# Proteome of Yarrowia lipolytica YL53 wild-type and obese strains at several culture times [1-94 of 752]

Yarrowia lipolytica is an oleaginous yeast that is widely engineered to make lipids and fatty acids. Soluble cell protein was extracted from cultures of the YL53 wild-type strain and of an 'obese' derivative, made as part of an effort to improve lipid production, sampled at set times after inoculation. Proteins were quantified by TMTpro isobaric labelling.

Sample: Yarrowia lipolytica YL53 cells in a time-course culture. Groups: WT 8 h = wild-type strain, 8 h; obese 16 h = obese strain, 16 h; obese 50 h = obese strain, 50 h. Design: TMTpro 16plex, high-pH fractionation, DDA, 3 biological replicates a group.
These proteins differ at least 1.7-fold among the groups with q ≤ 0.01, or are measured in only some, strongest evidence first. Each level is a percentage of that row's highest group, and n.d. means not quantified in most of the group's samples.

YALI_CBS10739_D010300.1 (Note:Protein of unknown function): WT 8 h = 100, obese 16 h = 19, obese 50 h = 9; YALI_CBS10739_F004760.1 (Note:Protein of unknown function): WT 8 h = 100, obese 16 h = 10, obese 50 h = 8; YALI_CBS10739_D008290.1 (Note:Similar to CCC1 Protein CCC1 (Saccharomyces cerevisiae (strain ATCC 204508 / S288c))): WT 8 h = 100, obese 16 h = 24, obese 50 h = 12; SOD1 (Note:Similar to SOD1 Superoxide dismutase): WT 8 h = 100, obese 16 h = 19, obese 50 h = 13; YALI_CBS10739_D004970.1 (Note:Protein of unknown function): WT 8 h = 100, obese 16 h = 25, obese 50 h = 14; YALI_CBS10739_C002400.1 (Note:Similar to ENB1 Siderophore iron transporter ENB1 (Saccharomyces cerevisiae (strain ATCC 204508 / S288c))): WT 8 h = 16, obese 16 h = 16, obese 50 h = 100; YALI_CBS10739_B004890.1 (Note:Similar to CTR1 Copper transport protein CTR1 (Candida albicans (strain SC5314 / ATCC MYA-2876))): WT 8 h = 18, obese 16 h = 34, obese 50 h = 100; YALI_CBS10739_C011760.1 (Note:Similar to aciA Formate dehydrogenase (Emericella nidulans (strain FGSC A4 / ATCC 38163 / CBS 112.46 / NRRL 194 / M139))): WT 8 h = 100, obese 16 h = 34, obese 50 h = 21; YALI_CBS10739_E012950.1 (Note:Similar to BAT2 Branched-chain-amino-acid aminotransferase, cytosolic (Saccharomyces cerevisiae (strain ATCC 204508 / S288c))): WT 8 h = 100, obese 16 h = 37, obese 50 h = 24; DRE2 (Note:Similar to DRE2 Fe-S cluster assembly protein DRE2 (Yarrowia lipolytica (strain CLIB 122 / E 150))): WT 8 h = 100, obese 16 h = 55, obese 50 h = 16; YALI_CBS10739_F000520.1 (Note:Similar to AQY2 Aquaporin-2 (Saccharomyces cerevisiae)): WT 8 h = 23, obese 16 h = 41, obese 50 h = 100; ATG22 (Note:Similar to ATG22 Autophagy-related protein 22 (Yarrowia lipolytica (strain CLIB 122 / E 150))): WT 8 h = 21, obese 16 h = 39, obese 50 h = 100; YALI_CBS10739_D001500.1 (Note:Protein of unknown function): WT 8 h = 17, obese 16 h = 26, obese 50 h = 100; YALI_CBS10739_A006890.1 (Note:Similar to btcD Alpha-ketoglutarate-dependent dioxygenase btcD (Neocamarosporium betae)): WT 8 h = 100, obese 16 h = 30, obese 50 h = 24; YALI_CBS10739_D006260.1 (Note:Similar to BIO2 Biotin synthase, mitochondrial (Saccharomyces cerevisiae (strain ATCC 204508 / S288c))): WT 8 h = 100, obese 16 h = 45, obese 50 h = 24; YALI_CBS10739_C011500.1 (Note:Similar to YALI0B21846g 4-hydroxyphenylpyruvate dioxygenase (Yarrowia lipolytica (strain CLIB 122 / E 150))): WT 8 h = 100, obese 16 h = 25, obese 50 h = 23; YALI_CBS10739_C011510.1 (Note:Similar to hmgX L-tyrosine degradation gene cluster protein hmgX (Aspergillus fumigatus (strain ATCC MYA-4609 / CBS 101355 / FGSC A1100 / Af293))): WT 8 h = 100, obese 16 h = 27, obese 50 h = 24; YALI_CBS10739_B005850.1 (Note:Similar to cao1 Copper amine oxidase 1 (Schizosaccharomyces pombe (strain 972 / ATCC 24843))): WT 8 h = 29, obese 16 h = 24, obese 50 h = 100; YALI_CBS10739_F002950.1 (Note:Protein of unknown function): WT 8 h = 100, obese 16 h = 47, obese 50 h = 27; YALI_CBS10739_E016800.1 (Note:Protein of unknown function): WT 8 h = 100, obese 16 h = 46, obese 50 h = 23; YALI_CBS10739_C003760.1 (Note:Similar to AAE7 Acetate/butyrate--CoA ligase AAE7, peroxisomal (Arabidopsis thaliana)): WT 8 h = 100, obese 16 h = 32, obese 50 h = 27; YALI_CBS10739_C005990.1 (Note:Similar to RPS29A Small ribosomal subunit protein uS14A (Saccharomyces cerevisiae (strain ATCC 204508 / S288c))): WT 8 h = 100, obese 16 h = 58, obese 50 h = 22; YALI_CBS10739_C005150.1 (Note:Similar to OYE2 NADPH dehydrogenase 2 (Saccharomyces cerevisiae (strain ATCC 204508 / S288c))): WT 8 h = 100, obese 16 h = 43, obese 50 h = 30; YALI_CBS10739_E005260.1 (Note:Similar to IVD Isovaleryl-CoA dehydrogenase, mitochondrial (Arabidopsis thaliana)): WT 8 h = 100, obese 16 h = 30, obese 50 h = 27; YALI_CBS10739_E007320.1 (Note:Protein of unknown function): WT 8 h = 100, obese 16 h = 62, obese 50 h = 25; YALI_CBS10739_F004140.1 (Note:Similar to FDH1 S-(hydroxymethyl)glutathione dehydrogenase (Candida maltosa)): WT 8 h = 100, obese 16 h = 42, obese 50 h = 29; YALI_CBS10739_D005720.1 (Note:Similar to RPL12 Large ribosomal subunit protein uL11 (Candida albicans (strain SC5314 / ATCC MYA-2876))): WT 8 h = 100, obese 16 h = 58, obese 50 h = 29; YALI_CBS10739_A006880.1 (Note:Similar to GLY1 Low-specificity L-threonine aldolase (Eremothecium gossypii (strain ATCC 10895 / CBS 109.51 / FGSC 9923 / NRRL Y-1056))): WT 8 h = 100, obese 16 h = 30, obese 50 h = 28; YALI_CBS10739_E004330.1 (Note:Protein of unknown function): WT 8 h = 100, obese 16 h = 52, obese 50 h = 32; YALI_CBS10739_E001540.1 (Note:Similar to cdc4 Myosin regulatory light chain cdc4 (Schizosaccharomyces pombe (strain 972 / ATCC 24843))): WT 8 h = 100, obese 16 h = 69, obese 50 h = 30.
YALI_CBS10739_C012160.1 (Note:Similar to VTC1 Vacuolar transporter chaperone complex subunit 1 (Saccharomyces cerevisiae (strain ATCC 204508 / S288c))): WT 8 h = 30, obese 16 h = 42, obese 50 h = 100; YALI_CBS10739_E010230.1 (Note:Similar to F46B6.12 UPF0587 protein F46B6.12 (Caenorhabditis elegans)): WT 8 h = 100, obese 16 h = 52, obese 50 h = 30; YALI_CBS10739_D006670.1 (Note:Similar to pmp3 Plasma membrane proteolipid 3 (Schizosaccharomyces pombe (strain 972 / ATCC 24843))): WT 8 h = 25, obese 16 h = 47, obese 50 h = 100; YALI_CBS10739_E014830.1 (Note:Similar to VMA3 V-type proton ATPase subunit c (Candida tropicalis)): WT 8 h = 29, obese 16 h = 24, obese 50 h = 100; YALI_CBS10739_F006740.1 (Note:Similar to BOL3 BolA-like protein 3 (Saccharomyces cerevisiae (strain ATCC 204508 / S288c))): WT 8 h = 100, obese 16 h = 47, obese 50 h = 27; YALI_CBS10739_C011800.1 (Note:Similar to RSM19 Small ribosomal subunit protein uS19m (Saccharomyces cerevisiae (strain ATCC 204508 / S288c))): WT 8 h = 100, obese 16 h = 60, obese 50 h = 26; YALI_CBS10739_D002310.1 (Note:Similar to rps-14 Small ribosomal subunit protein uS11 (Caenorhabditis elegans)): WT 8 h = 100, obese 16 h = 64, obese 50 h = 31; YALI_CBS10739_C001990.1 (Note:Similar to RPS28B Small ribosomal subunit protein eS28 (Candida albicans (strain SC5314 / ATCC MYA-2876))): WT 8 h = 100, obese 16 h = 61, obese 50 h = 26; YALI_CBS10739_D005690.1 (Note:Similar to RPS21B Small ribosomal subunit protein eS21 (Candida albicans (strain SC5314 / ATCC MYA-2876))): WT 8 h = 100, obese 16 h = 57, obese 50 h = 31; YALI_CBS10739_F002540.1 (Note:Similar to LAP3 Cysteine proteinase 1, mitochondrial (Saccharomyces cerevisiae (strain JAY291))): WT 8 h = 26, obese 16 h = 33, obese 50 h = 100; YALI_CBS10739_A003400.1 (Note:Protein of unknown function): WT 8 h = 100, obese 16 h = 56, obese 50 h = 29; YALI_CBS10739_E003170.1 (Note:Similar to DUR1,2 Urea amidolyase (Lachancea kluyveri)): WT 8 h = 30, obese 16 h = 27, obese 50 h = 100; YALI_CBS10739_C011820.1 (Note:Similar to UBC9 SUMO-conjugating enzyme UBC9 (Saccharomyces cerevisiae (strain ATCC 204508 / S288c))): WT 8 h = 100, obese 16 h = 44, obese 50 h = 25; YALI_CBS10739_D000710.1 (Note:Similar to YNL134C Uncharacterized protein YNL134C (Saccharomyces cerevisiae (strain ATCC 204508 / S288c))): WT 8 h = 100, obese 16 h = 55, obese 50 h = 32; YALI_CBS10739_D002150.1 (Note:Similar to SPAC56F8.02 Uncharacterized protein C56F8.02 (Schizosaccharomyces pombe (strain 972 / ATCC 24843))): WT 8 h = 100, obese 16 h = 51, obese 50 h = 26; YALI_CBS10739_C010890.1 (Note:Similar to RPS19B Small ribosomal subunit protein eS19B (Saccharomyces cerevisiae (strain ATCC 204508 / S288c))): WT 8 h = 100, obese 16 h = 60, obese 50 h = 32; YALI_CBS10739_E006480.1 (Note:Similar to CTR2 Copper transport protein CTR2 (Saccharomyces cerevisiae (strain ATCC 204508 / S288c))): WT 8 h = 27, obese 16 h = 42, obese 50 h = 100; YALI_CBS10739_A000920.2 (Note:Protein of unknown function): WT 8 h = 95, obese 16 h = 100, obese 50 h = 29; YALI_CBS10739_C000100.1 (Note:Similar to ILV2 Acetolactate synthase catalytic subunit, mitochondrial (Saccharomyces cerevisiae (strain ATCC 204508 / S288c))): WT 8 h = 100, obese 16 h = 60, obese 50 h = 33; YALI_CBS10739_E008450.1 (Note:Similar to urg2 Putative uracil phosphoribosyltransferase urg2 (Schizosaccharomyces pombe (strain 972 / ATCC 24843))): WT 8 h = 31, obese 16 h = 39, obese 50 h = 100; YALI_CBS10739_C005740.1 (Note:Similar to MET16 Phosphoadenosine phosphosulfate reductase (Saccharomyces cerevisiae (strain ATCC 204508 / S288c))): WT 8 h = 100, obese 16 h = 46, obese 50 h = 33; YALI_CBS10739_B005570.1 (Note:Protein of unknown function): WT 8 h = 100, obese 16 h = 40, obese 50 h = 30; YALI_CBS10739_E008120.1 (Note:Protein of unknown function): WT 8 h = 32, obese 16 h = 42, obese 50 h = 100; YALI_CBS10739_E004130.1 (Note:Similar to STB2 Protein STB2 (Saccharomyces cerevisiae (strain ATCC 204508 / S288c))): WT 8 h = 100, obese 16 h = 21, obese 50 h = 13; YALI_CBS10739_D007930.1 (Note:Protein of unknown function): WT 8 h = 31, obese 16 h = 51, obese 50 h = 100; YALI_CBS10739_F007180.1 (Note:Similar to MIX17 Mitochondrial intermembrane space cysteine motif-containing protein MIX17 (Saccharomyces cerevisiae (strain ATCC 204508 / S288c))): WT 8 h = 100, obese 16 h = 34, obese 50 h = 20; YALI_CBS10739_C004820.1 (Note:Similar to APE4 Aspartyl aminopeptidase 4 (Saccharomyces cerevisiae (strain ATCC 204508 / S288c))): WT 8 h = 100, obese 16 h = 39, obese 50 h = 34; YALI_CBS10739_F007950.1 (Note:Similar to SPBC1347.09 Uncharacterized methyltransferase C1347.09 (Schizosaccharomyces pombe (strain 972 / ATCC 24843))): WT 8 h = 32, obese 16 h = 47, obese 50 h = 100; PAM18 (Note:Similar to PAM18 Mitochondrial import inner membrane translocase subunit TIM14 (Yarrowia lipolytica (strain CLIB 122 / E 150))): WT 8 h = 100, obese 16 h = 75, obese 50 h = 32; ATG8 (Note:Similar to ATG8 Autophagy-related protein 8 (Yarrowia lipolytica (strain CLIB 122 / E 150))): WT 8 h = 34, obese 16 h = 58, obese 50 h = 100.
YALI_CBS10739_A004080.1 (Note:Similar to ATG4 Probable cysteine protease ATG4 (Yarrowia lipolytica (strain CLIB 122 / E 150))): WT 8 h = 19, obese 16 h = 34, obese 50 h = 100; YALI_CBS10739_F007330.1 (Note:Similar to mrpl12 Large ribosomal subunit protein bL12m (Neurospora crassa (strain ATCC 24698 / 74-OR23-1A / CBS 708.71 / DSM 1257 / FGSC 987))): WT 8 h = 100, obese 16 h = 71, obese 50 h = 32; YALI_CBS10739_E001770.1 (Note:Similar to YJR124C Uncharacterized membrane protein YJR124C (Saccharomyces cerevisiae (strain ATCC 204508 / S288c))): WT 8 h = 34, obese 16 h = 46, obese 50 h = 100; YALI_CBS10739_D004090.1 (Note:Similar to AOX Alternative oxidase, mitochondrial (Yarrowia lipolytica (strain CLIB 122 / E 150))): WT 8 h = 31, obese 16 h = 35, obese 50 h = 100; YALI_CBS10739_E004280.1 (Note:Similar to SCJ1 DnaJ-related protein SCJ1 (Saccharomyces cerevisiae (strain ATCC 204508 / S288c))): WT 8 h = 100, obese 16 h = 65, obese 50 h = 32; YALI_CBS10739_E010620.1 (Note:Similar to YET3 Endoplasmic reticulum transmembrane protein 3 (Saccharomyces cerevisiae (strain ATCC 204508 / S288c))): WT 8 h = 35, obese 16 h = 73, obese 50 h = 100; YALI_CBS10739_F009920.1 (Note:Similar to crp-6 Small ribosomal subunit protein eS27 (Neurospora crassa (strain ATCC 24698 / 74-OR23-1A / CBS 708.71 / DSM 1257 / FGSC 987))): WT 8 h = 100, obese 16 h = 57, obese 50 h = 35; YALI_CBS10739_E014240.1 (Note:Similar to vsb1 Vacuolar basic amino acid transporter vsb1 (Schizosaccharomyces pombe (strain 972 / ATCC 24843))): WT 8 h = 31, obese 16 h = 47, obese 50 h = 100; YALI_CBS10739_E008110.1 (Note:Similar to COX4 Cytochrome c oxidase subunit 4, mitochondrial (Saccharomyces cerevisiae (strain ATCC 204508 / S288c))): WT 8 h = 100, obese 16 h = 43, obese 50 h = 30; RPS0 (Note:Similar to RPS0 Small ribosomal subunit protein uS2 (Yarrowia lipolytica (strain CLIB 122 / E 150))): WT 8 h = 100, obese 16 h = 50, obese 50 h = 34; YALI_CBS10739_D002780.1 (Note:Similar to tim13 Mitochondrial import inner membrane translocase subunit tim13 (Schizosaccharomyces pombe (strain 972 / ATCC 24843))): WT 8 h = 100, obese 16 h = 45, obese 50 h = 32; YALI_CBS10739_F007590.1 (Note:Similar to MRPL37 Large ribosomal subunit protein mL54 (Saccharomyces cerevisiae (strain ATCC 204508 / S288c))): WT 8 h = 100, obese 16 h = 83, obese 50 h = 33; YALI_CBS10739_F005490.1 (Note:Similar to AF_1420 Uncharacterized protein AF_1420 (Archaeoglobus fulgidus (strain ATCC 49558 / DSM 4304 / JCM 9628 / NBRC 100126 / VC-16))): WT 8 h = 34, obese 16 h = 36, obese 50 h = 100; YALI_CBS10739_D003080.1 (Note:Protein of unknown function): WT 8 h = 34, obese 16 h = 34, obese 50 h = 100; YALI_CBS10739_E005720.1 (Note:Similar to NAB2 Nuclear polyadenylated RNA-binding protein NAB2 (Saccharomyces cerevisiae (strain ATCC 204508 / S288c))): WT 8 h = 100, obese 16 h = 65, obese 50 h = 30; YALI_CBS10739_D007040.1 (Note:Similar to arsC Arsenate reductase (Neisseria meningitidis serogroup A / serotype 4A (strain DSM 15465 / Z2491))): WT 8 h = 100, obese 16 h = 50, obese 50 h = 34; YALI_CBS10739_E006730.1 (Note:Similar to MET10 Sulfite reductase): WT 8 h = 100, obese 16 h = 78, obese 50 h = 33; YALI_CBS10739_C008390.1 (Note:Similar to mccA Methylcrotonoyl-CoA carboxylase subunit alpha, mitochondrial (Dictyostelium discoideum)): WT 8 h = 100, obese 16 h = 41, obese 50 h = 35; YALI_CBS10739_D004440.1 (Note:Similar to SPBC18H10.09 Uncharacterized protein C18H10.09 (Schizosaccharomyces pombe (strain 972 / ATCC 24843))): WT 8 h = 100, obese 16 h = 48, obese 50 h = 34; YALI_CBS10739_C001960.1 (Note:Similar to RPL34B Large ribosomal subunit protein eL34 (Candida albicans (strain SC5314 / ATCC MYA-2876))): WT 8 h = 100, obese 16 h = 78, obese 50 h = 32; YALI_CBS10739_E006860.1 (Note:Similar to COX12 Cytochrome c oxidase subunit 12, mitochondrial (Saccharomyces cerevisiae (strain ATCC 204508 / S288c))): WT 8 h = 100, obese 16 h = 53, obese 50 h = 29; YALI_CBS10739_A006260.1 (Note:Similar to mug191 Meiotically up-regulated gene 191 protein (Schizosaccharomyces pombe (strain 972 / ATCC 24843))): WT 8 h = 35, obese 16 h = 48, obese 50 h = 100; RSM25 (Note:Similar to RSM25 Small ribosomal subunit protein mS23 (Yarrowia lipolytica (strain CLIB 122 / E 150))): WT 8 h = 100, obese 16 h = 58, obese 50 h = 35; X325 (Note:Similar to X325 Lytic polysaccharide monooxygenase-like protein X325 (Yarrowia lipolytica (strain CLIB 122 / E 150))): WT 8 h = 34, obese 16 h = 70, obese 50 h = 100; EGD1 (Note:Similar to EGD1 Nascent polypeptide-associated complex subunit beta (Yarrowia lipolytica (strain CLIB 122 / E 150))): WT 8 h = 100, obese 16 h = 59, obese 50 h = 30; YALI_CBS10739_B002130.1 (Note:Similar to NCE102 Non-classical export protein 102 (Candida albicans (strain SC5314 / ATCC MYA-2876))): WT 8 h = 33, obese 16 h = 39, obese 50 h = 100; YALI_CBS10739_A003390.1 (Note:Similar to RPS7A Small ribosomal subunit protein eS7A (Saccharomyces cerevisiae (strain ATCC 204508 / S288c))): WT 8 h = 100, obese 16 h = 71, obese 50 h = 35; YALI_CBS10739_B000870.1 (Note:Similar to YAH1 Adrenodoxin homolog, mitochondrial (Saccharomyces cerevisiae (strain ATCC 204508 / S288c))): WT 8 h = 100, obese 16 h = 65, obese 50 h = 35; YALI_CBS10739_E008460.1 (Note:Similar to URC4 Uracil catabolism protein 4 (Lachancea kluyveri)): WT 8 h = 37, obese 16 h = 36, obese 50 h = 100; YALI_CBS10739_E004220.1 (Note:Similar to COX6 Cytochrome c oxidase subunit 6, mitochondrial (Saccharomyces cerevisiae (strain ATCC 204508 / S288c))): WT 8 h = 100, obese 16 h = 49, obese 50 h = 33.
HEM1 (Note:Similar to HEM1 5-aminolevulinate synthase, mitochondrial (Yarrowia lipolytica (strain CLIB 122 / E 150))): WT 8 h = 100, obese 16 h = 44, obese 50 h = 35; YALI_CBS10739_C006130.1 (Note:Similar to mrpl20 Large ribosomal subunit protein mL58 (Neurospora crassa (strain ATCC 24698 / 74-OR23-1A / CBS 708.71 / DSM 1257 / FGSC 987))): WT 8 h = 100, obese 16 h = 63, obese 50 h = 36; YALI_CBS10739_E003330.1 (Note:Similar to EO 2-methylene-furan-3-one reductase (Solanum lycopersicum)): WT 8 h = 38, obese 16 h = 48, obese 50 h = 100; YALI_CBS10739_F002650.1 (Note:Similar to RPS12 Small ribosomal subunit protein eS12 (Candida albicans (strain SC5314 / ATCC MYA-2876))): WT 8 h = 100, obese 16 h = 56, obese 50 h = 36.

Proteins that peak in wild-type cells at 8 h include amino-acid catabolic enzymes such as BAT2, isovaleryl-CoA dehydrogenase, the tyrosine-degradation enzymes 4-hydroxyphenylpyruvate dioxygenase and hmgX, and threonine aldolase, along with the iron-handling proteins CCC1 and DRE2. Proteins that peak in the obese strain at 50 h include the siderophore transporter ENB1, the copper transporter CTR1, an aquaporin, ATG22 and VTC1, which fits cells in late, nutrient-limited culture. The 8 h group differs from the other two in both strain and time, so differences between them cannot be assigned to either factor alone.